**Metabolites in adrenal glands of female and male F344 rats over 8 weeks of treadmill endurance training**

Adrenal glands were collected from 6-month-old female and male Fischer 344 rats that were either sedentary or trained on a treadmill five days a week for 1, 2, 4 or 8 weeks. Training was progressive and aimed at about 70% of maximal oxygen uptake. Sedentary controls were placed on a stationary treadmill on the same schedule. Polar metabolites and lipids were extracted from tissue powder and measured by HILIC liquid chromatography–mass spectrometry in positive ion mode.

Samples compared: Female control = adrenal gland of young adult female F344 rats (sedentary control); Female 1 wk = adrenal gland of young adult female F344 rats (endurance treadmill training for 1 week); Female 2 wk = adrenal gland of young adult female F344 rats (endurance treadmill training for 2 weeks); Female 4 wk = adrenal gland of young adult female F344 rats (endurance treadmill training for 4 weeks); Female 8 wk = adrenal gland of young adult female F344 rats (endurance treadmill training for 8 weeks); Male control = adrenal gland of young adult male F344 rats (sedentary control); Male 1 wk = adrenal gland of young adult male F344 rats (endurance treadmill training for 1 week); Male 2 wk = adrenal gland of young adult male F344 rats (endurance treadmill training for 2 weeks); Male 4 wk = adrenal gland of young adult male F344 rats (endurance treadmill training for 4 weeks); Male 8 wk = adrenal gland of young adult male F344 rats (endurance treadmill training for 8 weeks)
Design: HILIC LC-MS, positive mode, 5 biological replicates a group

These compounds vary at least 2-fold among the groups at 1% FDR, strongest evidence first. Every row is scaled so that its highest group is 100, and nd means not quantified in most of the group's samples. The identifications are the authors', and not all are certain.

molecule	Female control	Female 1 wk	Female 2 wk	Female 4 wk	Female 8 wk	Male control	Male 1 wk	Male 2 wk	Male 4 wk	Male 8 wk
N4-Acetylcytidine	78	78	89	99	100	27	25	31	46	36
5-Methylcytosine	65	63	68	85	100	29	27	28	42	37
LPE 22:6	53	40	47	58	29	9	100	42	11	4
N-Acetylhistamine	34	26	35	36	38	100	67	74	90	70
1-Methylhistamine	74	39	65	100	60	14	80	85	80	19
Pantothenic acid	45	24	37	47	41	100	78	97	99	83
Biliverdin	21	15	24	30	25	98	13	19	23	100
Citrulline	89	86	90	100	92	44	50	55	42	47
Hypotaurine	69	60	100	90	77	46	35	43	42	34
N-Methylproline	34	93	100	48	42	68	55	67	44	73
CAR 20:0	100	56	76	71	68	27	50	51	37	34
GABA	88	80	100	63	53	44	48	44	45	36
Imidazolepropionic acid	29	26	39	31	36	78	56	74	100	45
Ala-Ala	85	96	81	56	89	51	43	61	100	28
LPC 22:6	91	62	95	100	93	58	42	52	56	43
LPE 20:1	63	28	29	79	100	54	31	44	99	67
5'-Methylthioadenosine	48	48	40	78	42	100	34	52	58	99
Xanthosine	33	20	27	24	31	100	35	29	44	46
Homoarginine	40	46	100	51	76	42	29	38	51	42
Pro-Gly	28	37	100	77	86	57	17	51	67	73
2-Aminoheptanoic acid	65	75	100	77	95	59	38	62	82	41
3-Methylhistidine	49	50	63	59	62	74	85	91	100	60
Phenylacetylglycine	45	36	54	81	64	77	33	50	74	100
LPC 14:0	61	39	56	99	91	64	40	54	81	100
LPC 24:0	54	53	81	83	100	50	32	52	52	67
Histidine	90	78	91	93	100	62	82	89	87	43
LPC P-18:1	65	47	71	100	91	57	39	53	75	93
LPC 22:4	54	42	63	100	96	60	37	41	58	53
CAR 18:0	100	89	87	78	87	58	70	61	41	47
CAR 16:0;OH	55	61	85	83	100	38	57	66	66	35
CAR 18:1	100	75	98	82	78	58	61	61	43	43
N-Acetylmethionine	41	36	57	100	79	80	26	40	69	45
Uric acid	48	44	54	56	61	100	30	54	67	73
LPE 18:1	61	45	48	79	63	79	45	64	83	100
Phytosphingosine	76	58	94	81	100	40	34	55	51	48
N-Acetylputrescine	100	63	93	85	76	76	60	73	64	43
LPC P-16:1	75	46	65	83	100	72	44	51	86	98
Methyl N-methylanthranilate	59	56	52	91	57	88	46	43	61	100
CAR 6:0	69	67	96	73	100	50	41	46	52	54
DG 34:1	65	53	79	85	44	47	93	100	73	93

Sex separates the groups more than training does. N4-acetylcytidine, 5-methylcytosine and citrulline are higher in females at every time point, while N-acetylhistamine and pantothenic acid are higher in males. Sedentary controls were collected only alongside the 8-week group, so the shorter training groups were sampled at different times from any control.